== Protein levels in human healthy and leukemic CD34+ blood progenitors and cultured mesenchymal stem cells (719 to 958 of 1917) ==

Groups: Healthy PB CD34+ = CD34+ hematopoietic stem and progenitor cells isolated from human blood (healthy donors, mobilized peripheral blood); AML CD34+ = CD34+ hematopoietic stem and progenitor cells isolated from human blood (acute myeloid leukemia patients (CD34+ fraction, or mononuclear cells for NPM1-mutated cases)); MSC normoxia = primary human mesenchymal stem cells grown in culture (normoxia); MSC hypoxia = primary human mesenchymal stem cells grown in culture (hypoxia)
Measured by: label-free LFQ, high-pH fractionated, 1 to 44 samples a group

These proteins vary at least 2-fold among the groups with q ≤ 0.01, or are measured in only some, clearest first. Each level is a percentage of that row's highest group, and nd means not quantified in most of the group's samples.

symbol	protein_id	name	Healthy PB CD34+	AML CD34+	MSC normoxia	MSC hypoxia
PATL1	Q86TB9	Protein PAT1 homolog 1	37	23	73	100
DLAT	P10515	Dihydrolipoyllysine-residue acetyltransferase component of pyruvate dehydrogenase complex, mitochondrial	80	100	28	31
LRIF1	Q5T3J3	Ligand-dependent nuclear receptor-interacting factor 1	93	100	26	24
NDUFA7	O95182	NADH dehydrogenase [ubiquinone] 1 alpha subcomplex subunit 7	62	100	47	18
CNPY4	Q8N129	Protein canopy homolog 4	13	15	70	100
RCN3	Q96D15	Reticulocalbin-3	nd	nd	100	38
PSMB8	P28062	Proteasome subunit beta type-8	100	99	30	26
COPA	P53621	Coatomer subunit alpha	37	31	100	94
GTF3C2	Q8WUA4	General transcription factor 3C polypeptide 2	82	100	21	44
MYL12B/MYL12A	O14950	Myosin regulatory light chain 12B	25	19	100	93
RPL22L1	Q6P5R6	Ribosomal protein eL22-like	nd	9	81	100
SEC23IP	Q9Y6Y8	SEC23-interacting protein	28	32	100	80
BCL11A	Q9H165	BCL11 transcription factor A	64	100	19	11
MPP1	Q00013	55 kDa erythrocyte membrane protein	100	86	20	21
NOP10	Q9NPE3	H/ACA ribonucleoprotein complex subunit 3	57	100	28	37
RBMS1	P29558	RNA-binding motif, single-stranded-interacting protein 1	15	20	100	80
TERF2IP	Q9NYB0	Telomeric repeat-binding factor 2-interacting protein 1	89	100	25	36
NFATC2IP	Q8NCF5	NFATC2-interacting protein	87	100	21	59
SLC1A4	P43007	Neutral amino acid transporter A	23	11	100	57
LANCL2	Q9NS86	LanC-like protein 2	35	24	100	68
CHD1L	Q86WJ1	Chromodomain-helicase-DNA-binding protein 1-like	90	100	24	31
TOM1	O60784	Target of Myb1 membrane trafficking protein	36	19	100	60
MCTP2	Q6DN12	Multiple C2 and transmembrane domain-containing protein 2	97	100	27	8
SMCHD1	A6NHR9	Structural maintenance of chromosomes flexible hinge domain-containing protein 1	94	100	32	35
DENND3	A2RUS2	DENN domain-containing protein 3	51	100	10	61
COPE	O14579	Coatomer subunit epsilon	28	26	81	100
MAPK3	P27361	Mitogen-activated protein kinase 3	25	19	69	100
RAB37	Q96AX2	Ras-related protein Rab-37	86	100	27	17
TANGO6	Q9C0B7	Transport and Golgi organization protein 6 homolog	11	12	100	93
SLC25A24	Q6NUK1	Mitochondrial adenyl nucleotide antiporter SLC25A24	73	100	18	36
TNFAIP8L2	Q6P589	Tumor necrosis factor alpha-induced protein 8-like protein 2	92	100	21	24
COPZ1	P61923	Coatomer subunit zeta-1	34	29	80	100
BRD8	Q9H0E9	Bromodomain-containing protein 8	100	96	26	47
STK4	Q13043	Serine/threonine-protein kinase 4	100	100	26	33
CNPY3	Q9BT09	Protein canopy homolog 3	50	100	28	30
ARCN1	P48444	Coatomer subunit delta	33	34	100	86
SNX3	O60493	Sorting nexin-3	26	28	74	100
AP2A1	O95782	AP-2 complex subunit alpha-1	43	34	100	83
PSMD2	Q13200	26S proteasome non-ATPase regulatory subunit 2	52	34	100	87
FHL3	Q13643	Four and a half LIM domains protein 3	13	19	100	89
SGTB	Q96EQ0	Small glutamine-rich tetratricopeptide repeat-containing protein beta	20	13	100	92
SLAIN2	Q9P270	SLAIN motif-containing protein 2	38	29	100	80
PSMD11	O00231	26S proteasome non-ATPase regulatory subunit 11	58	42	90	100
SLC25A40	Q8TBP6	Mitochondrial glutathione transporter SLC25A40	100	52	22	11
COX6C	P09669	Cytochrome c oxidase subunit 6C	72	100	28	16
ABRACL	Q9P1F3	Costars family protein ABRACL	100	51	12	12
PSMD1	Q99460	26S proteasome non-ATPase regulatory subunit 1	55	35	100	76
SRA1	Q9HD15	Steroid receptor RNA activator 1	26	18	100	99
GNPDA2	Q8TDQ7	Glucosamine-6-phosphate deaminase 2	29	19	76	100
GALNT7	Q86SF2	N-acetylgalactosaminyltransferase 7	45	100	32	65
VTI1A	Q96AJ9	Vesicle transport through interaction with t-SNAREs homolog 1A	16	25	100	57
EIF2S3/EIF2S3B	P41091	Eukaryotic translation initiation factor 2 subunit 3	48	40	100	75
MAP1LC3B/MAP1LC3B2	Q9GZQ8	Microtubule-associated protein 1 light chain 3 beta	10	12	100	100
PRODH	O43272	Proline dehydrogenase 1, mitochondrial	11	100	30	28
TMEM11	P17152	Transmembrane protein 11, mitochondrial	79	100	47	24
AMPD3	Q01432	AMP deaminase 3	100	49	12	12
FAM234A	Q9H0X4	Protein FAM234A	14	28	94	100
LLGL1	Q15334	Lethal(2) giant larvae protein homolog 1	26	21	84	100
ISCA2	Q86U28	Iron-sulfur cluster assembly 2 homolog, mitochondrial	75	100	16	38
INF2	Q27J81	Inverted formin-2	12	18	95	100
ZDHHC20	Q5W0Z9	Palmitoyltransferase ZDHHC20	12	22	23	100
FLNA	P21333	Filamin-A	26	22	100	96
ZBTB40	Q9NUA8	Zinc finger and BTB domain-containing protein 40	60	100	26	37
ZNF740	Q8NDX6	Zinc finger protein 740	78	100	45	17
ITPR2	Q14571	Inositol 1,4,5-trisphosphate-gated calcium channel ITPR2	67	100	24	31
NF1	P21359	Neurofibromin	29	16	100	62
C11orf68	Q9H3H3	UPF0696 protein C11orf68	20	23	84	100
ACBD3	Q9H3P7	Golgi resident protein GCP60	24	25	100	98
ACSL3	O95573	Fatty acid CoA ligase Acsl3	25	19	100	95
GBA1	P04062	Lysosomal acid glucosylceramidase	15	35	100	90
MYL6	P60660	Myosin light polypeptide 6	32	27	98	100
DCTN5	Q9BTE1	Dynactin subunit 5	17	26	100	65
FXR2	P51116	RNA-binding protein FXR2	24	30	100	82
CXXC1	Q9P0U4	CXXC-type zinc finger protein 1	87	100	34	39
NEU1	Q99519	Sialidase-1	18	13	100	77
PALS2	Q9NZW5	Protein PALS2	36	11	100	45
H1-10	Q92522	Histone H1.10	71	100	10	21
TOMM22	Q9NS69	Mitochondrial import receptor subunit TOM22 homolog	67	100	57	20
MAP7D1	Q3KQU3	MAP7 domain-containing protein 1	22	23	100	49
TMEM263	Q8WUH6	Transmembrane protein 263	14	13	82	100
JUP	P14923	Junction plakoglobin	24	9	43	100
CCDC9B	Q6ZUT6	Coiled-coil domain-containing protein 9B	38	nd	11	100
KPNA3	O00505	Importin subunit alpha-4	45	27	100	85
TMEM214	Q6NUQ4	Transmembrane protein 214	23	25	99	100
HCFC1	P51610	Host cell factor 1	95	100	32	46
OBSL1	O75147	Obscurin-like protein 1	nd	13	47	100
MBOAT7	Q96N66	Membrane-bound acylglycerophosphatidylinositol O-acyltransferase MBOAT7	57	100	20	32
RNF25	Q96BH1	E3 ubiquitin-protein ligase RNF25	25	18	100	53
NRF1	Q16656	Nuclear respiratory factor 1	91	100	21	47
MYL1	P05976	Myosin light chain 1/3, skeletal muscle isoform	11	15	100	87
LYSMD2	Q8IV50	LysM and putative peptidoglycan-binding domain-containing protein 2	100	79	17	29
ABCB10	Q9NRK6	ATP-binding cassette sub-family B member 10, mitochondrial	100	91	29	20
RDX	P35241	Radixin	23	21	85	100
RAB24	Q969Q5	Ras-related protein Rab-24	100	16	12	24
SMS	P52788	Spermine synthase	28	20	44	100
TUBA1A	Q71U36	Tubulin alpha-1A chain	11	10	69	100
TARS1	P26639	Threonine--tRNA ligase 1, cytoplasmic	39	33	100	83
NDUFB4	O95168	NADH dehydrogenase [ubiquinone] 1 beta subcomplex subunit 4	100	95	53	20
NDUFB5	O43674	NADH dehydrogenase [ubiquinone] 1 beta subcomplex subunit 5, mitochondrial	47	100	56	22
GNAS	P63092	Guanine nucleotide-binding protein G(s) subunit alpha isoforms short	31	26	81	100
MVD	P53602	Diphosphomevalonate decarboxylase	58	28	100	77
GPATCH1	Q9BRR8	G patch domain-containing protein 1	69	100	29	73
GDI1	P31150	Rab GDP dissociation inhibitor alpha	20	23	72	100
P4HB	P07237	Protein disulfide-isomerase	24	22	93	100
INPP5B	P32019	Type II inositol 1,4,5-trisphosphate 5-phosphatase	93	100	25	21
PPHLN1	Q8NEY8	Periphilin-1	64	100	32	70
AP4E1	Q9UPM8	AP-4 complex subunit epsilon-1	29	21	89	100
ZNRD2	O60232	Protein ZNRD2	10	15	100	51
PABIR1	Q96E09	PPP2R1A-PPP2R2A-interacting phosphatase regulator 1	27	17	33	100
ZNF706	Q9Y5V0	Zinc finger protein 706	71	100	22	35
RAB43	Q86YS6	Ras-related protein Rab-43	80	17	100	62
NBEAL2	Q6ZNJ1	Neurobeachin-like protein 2	100	78	19	13
GOLGA3	Q08378	Golgin subfamily A member 3	29	30	100	82
EEA1	Q15075	Early endosome antigen 1	29	25	100	80
SPOUT1	Q5T280	28S rRNA (uridine-N(3))-methyltransferase	61	100	51	26
PPIB	P23284	Peptidyl-prolyl cis-trans isomerase B	27	30	98	100
MRPL44	Q9H9J2	Large ribosomal subunit protein mL44	100	85	78	20
YES1	P07947	Tyrosine-protein kinase Yes	14	13	100	57
STAU1	O95793	Double-stranded RNA-binding protein Staufen homolog 1	26	25	100	85
ITGA4	P13612	Integrin alpha-4	55	100	32	32
BCL10	O95999	B-cell lymphoma/leukemia 10	28	27	100	87
RELCH	Q9P260	RAB11-binding protein RELCH	28	26	100	90
PREPL	Q4J6C6	Prolyl endopeptidase-like	14	18	100	52
DRG2	P55039	Developmentally-regulated GTP-binding protein 2	40	33	100	79
ZNF512	Q96ME7	Zinc finger protein 512	100	85	17	25
RNF169	Q8NCN4	E3 ubiquitin-protein ligase RNF169	100	98	25	75
SARM1	Q6SZW1	NAD(+) hydrolase SARM1	94	17	92	100
NHP2	Q9NX24	H/ACA ribonucleoprotein complex subunit 2	78	100	21	59
PSMC4	P43686	26S proteasome regulatory subunit 6B	38	36	100	83
UFD1	Q92890	Ubiquitin recognition factor in ER-associated degradation protein 1	47	33	70	100
MAPK14	Q16539	Mitogen-activated protein kinase 14	100	73	35	20
DAPK3	O43293	Death-associated protein kinase 3	28	18	90	100
RHOT1	Q8IXI2	Mitochondrial Rho GTPase 1	92	100	38	34
FSCN1	Q16658	Fascin	10	14	63	100
COX5B	P10606	Cytochrome c oxidase subunit 5B, mitochondrial	81	100	47	26
CABIN1	Q9Y6J0	Calcineurin-binding protein cabin-1	70	100	41	29
ETF1	P62495	Eukaryotic peptide chain release factor subunit 1	62	38	100	90
IDH3G	P51553	Isocitrate dehydrogenase [NAD] subunit gamma, mitochondrial	65	100	48	29
TRIP11	Q15643	Thyroid receptor-interacting protein 11	29	31	98	100
MBD4	O95243	Methyl-CpG-binding domain protein 4	100	100	45	21
SLC25A10	Q9UBX3	Mitochondrial dicarboxylate carrier	100	73	16	36
COX5A	P20674	Cytochrome c oxidase subunit 5A, mitochondrial	79	100	33	25
GEMIN8	Q9NWZ8	Gem-associated protein 8	13	24	100	61
CCDC88C	Q9P219	Protein Daple	86	100	14	52
PLOD3	O60568	Multifunctional procollagen lysine hydroxylase and glycosyltransferase LH3	13	20	69	100
MMP2	P08253	72 kDa type IV collagenase	nd	nd	100	31
STRAP	Q9Y3F4	Serine-threonine kinase receptor-associated protein	32	35	100	79
SIPA1	Q96FS4	Signal-induced proliferation-associated protein 1	75	100	28	38
SMC1A	Q14683	Structural maintenance of chromosomes protein 1A	90	100	32	36
ESRRA	P11474	Steroid hormone receptor ERR1	100	49	12	59
CSDE1	O75534	Cold shock domain-containing protein E1	37	33	100	96
SYNC	Q9H7C4	Syncoilin	nd	nd	100	11
YIPF5	Q969M3	Protein YIPF5	12	18	66	100
TFG	Q92734	Protein TFG	35	24	100	53
COPS7A	Q9UBW8	COP9 signalosome complex subunit 7a	30	21	100	59
UEVLD	Q8IX04	Ubiquitin-conjugating enzyme E2 variant 3	19	13	100	44
CLTC	Q00610	Clathrin heavy chain 1	45	36	100	97
GATAD2A	Q86YP4	Transcriptional repressor p66-alpha	71	100	45	41
RFXAP	O00287	Regulatory factor X-associated protein	100	99	23	30
STING1	Q86WV6	Stimulator of interferon genes protein	48	100	17	26
KDM5B	Q9UGL1	Lysine-specific demethylase 5B	64	100	13	95
SEPTIN2	Q15019	Septin-2	35	33	92	100
PSME4	Q14997	Proteasome activator complex subunit 4	19	24	100	53
SND1	Q7KZF4	Staphylococcal nuclease domain-containing protein 1	41	34	100	85
SMARCB1	Q12824	SWI/SNF-related matrix-associated actin-dependent regulator of chromatin subfamily B member 1	94	100	30	35
LARP4	Q71RC2	La-related protein 4	12	13	100	68
BZW1	Q7L1Q6	eIF5-mimic protein 2	44	28	100	91
PPP2R5E	Q16537	Serine/threonine-protein phosphatase 2A 56 kDa regulatory subunit epsilon isoform	29	25	100	65
EIF4G3	O43432	Eukaryotic translation initiation factor 4 gamma 3	39	28	100	82
COX4I1	P13073	Cytochrome c oxidase subunit 4 isoform 1, mitochondrial	75	100	29	24
CSTF2T	Q9H0L4	Cleavage stimulation factor subunit 2 tau variant	92	100	41	36
TAF5	Q15542	Transcription initiation factor TFIID subunit 5	77	100	27	32
CASP2	P42575	Caspase-2	100	100	21	25
GOSR2	O14653	Golgi SNAP receptor complex member 2	26	25	87	100
FER	P16591	Tyrosine-protein kinase Fer	nd	17	57	100
ASH2L	Q9UBL3	Set1/Ash2 histone methyltransferase complex subunit ASH2	91	100	33	36
TRIM24	O15164	Transcription intermediary factor 1-alpha	94	100	23	37
STAG2	Q8N3U4	Cohesin subunit SA-2	95	100	26	40
SHC1	P29353	SHC-transforming protein 1	31	22	70	100
CRIP1	P50238	Cysteine-rich protein 1	16	100	70	65
PTGS1	P23219	Prostaglandin G/H synthase 1	100	14	24	64
GOLGB1	Q14789	Golgin subfamily B member 1	36	35	80	100
SPG7	Q9UQ90	Mitochondrial inner membrane m-AAA protease component paraplegin	72	100	28	41
FCHO2	Q0JRZ9	F-BAR domain only protein 2	17	13	100	96
MSL2	Q9HCI7	E3 ubiquitin-protein ligase MSL2	79	100	20	nd
ZNF574	Q6ZN55	Zinc finger protein 574	90	100	27	32
CLP1	Q92989	Polyribonucleotide 5'-hydroxyl-kinase Clp1	90	100	37	30
NPLOC4	Q8TAT6	Nuclear protein localization protein 4 homolog	29	36	75	100
FSTL3	O95633	Follistatin-related protein 3	nd	nd	100	11
KIFBP	Q96EK5	KIF-binding protein	17	20	100	61
PPP1CB	P62140	Serine/threonine-protein phosphatase PP1-beta catalytic subunit	38	27	57	100
PSMC2	P35998	26S proteasome regulatory subunit 7	51	40	100	79
INTS10	Q9NVR2	Integrator complex subunit 10	98	100	30	43
CROT	Q9UKG9	Peroxisomal carnitine O-octanoyltransferase	nd	13	100	63
L3HYPDH	Q96EM0	Trans-3-hydroxy-L-proline dehydratase	28	13	77	100
NDUFA10	O95299	NADH dehydrogenase [ubiquinone] 1 alpha subcomplex subunit 10, mitochondrial	88	100	43	29
USO1	O60763	General vesicular transport factor p115	37	40	100	94
UBE3C	Q15386	Ubiquitin-protein ligase E3C	34	18	100	51
ATP5ME	P56385	ATP synthase F(0) complex subunit e, mitochondrial	70	100	24	48
ZNF330	Q9Y3S2	Zinc finger protein 330	23	23	70	100
MTIF3	Q9H2K0	Translation initiation factor IF-3, mitochondrial	68	100	41	29
CHD4	Q14839	Chromodomain-helicase-DNA-binding protein 4	88	100	35	50
ACO2	Q99798	Aconitate hydratase, mitochondrial	100	93	36	39
KIF13A	Q9H1H9	Kinesin-like protein KIF13A	38	26	100	86
DEK	P35659	Protein DEK	83	100	30	36
PSMD4	P55036	26S proteasome non-ATPase regulatory subunit 4	54	42	91	100
FRG1	Q14331	Protein FRG1	66	100	36	39
KCTD9	Q7L273	BTB/POZ domain-containing protein KCTD9	nd	12	100	32
CDC37	Q16543	Hsp90 co-chaperone Cdc37	32	40	100	81
AGK	Q53H12	Acylglycerol kinase, mitochondrial	100	88	27	27
ATP5PB	P24539	ATP synthase peripheral stalk subunit b, mitochondrial	97	100	28	42
NDUFS8	O00217	NADH dehydrogenase [ubiquinone] iron-sulfur protein 8, mitochondrial	63	100	57	33
BACC1	Q8IXM2	BPTF-associated chromatin complex component 1	100	99	18	47
TAF6L	Q9Y6J9	TAF6-like RNA polymerase II p300/CBP-associated factor-associated factor 65 kDa subunit 6L	71	100	39	29
WDR1	O75083	WD repeat-containing protein 1	34	29	100	81
NSL1	Q96IY1	Kinetochore-associated protein NSL1 homolog	64	100	20	29
CASKIN2	Q8WXE0	Caskin-2	14	23	72	100
PCIF1	Q9H4Z3	mRNA (2'-O-methyladenosine-N(6)-)-methyltransferase	100	83	23	33
EHMT1	Q9H9B1	Histone-lysine N-methyltransferase EHMT1	79	100	26	47
LIG3	P49916	DNA ligase 3	84	100	30	31
DMAP1	Q9NPF5	DNA methyltransferase 1-associated protein 1	100	96	26	73
CASTOR2	A6NHX0	Cytosolic arginine sensor for mTORC1 subunit 2	41	21	100	51
ARID4B	Q4LE39	AT-rich interactive domain-containing protein 4B	100	89	24	52
TAPBP	O15533	Tapasin	89	100	16	40
DFFB	O76075	DNA fragmentation factor subunit beta	55	100	48	13
PMM2	O15305	Phosphomannomutase 2	29	33	100	93
COX20	Q5RI15	Cytochrome c oxidase assembly protein COX20, mitochondrial	68	100	81	19
PAK4	O96013	Serine/threonine-protein kinase PAK 4	32	24	100	76
MARS1	P56192	Methionine--tRNA ligase, cytoplasmic	62	39	100	60
ATP5MG	O75964	ATP synthase F(0) complex subunit g, mitochondrial	75	100	25	37
AIDA	Q96BJ3	Axin interactor, dorsalization-associated protein	34	21	93	100
DPF2	Q92785	Zinc finger protein ubi-d4	84	100	27	42
PRAF2	O60831	PRA1 family protein 2	18	16	68	100
UBAP2L	Q14157	Ubiquitin-associated protein 2-like	28	27	100	63
NOP56	O00567	Nucleolar protein 56	81	100	34	33
PDP1	Q9P0J1	[Pyruvate dehydrogenase [acetyl-transferring]]-phosphatase 1, mitochondrial	76	100	38	19
DCPS	Q96C86	m7GpppX diphosphatase	88	100	24	29
RCOR1	Q9UKL0	REST corepressor 1	77	100	25	60
TIMM8A	O60220	Mitochondrial import inner membrane translocase subunit Tim8 A	91	100	45	25
LIMS1	P48059	LIM and senescent cell antigen-like-containing domain protein 1	37	24	93	100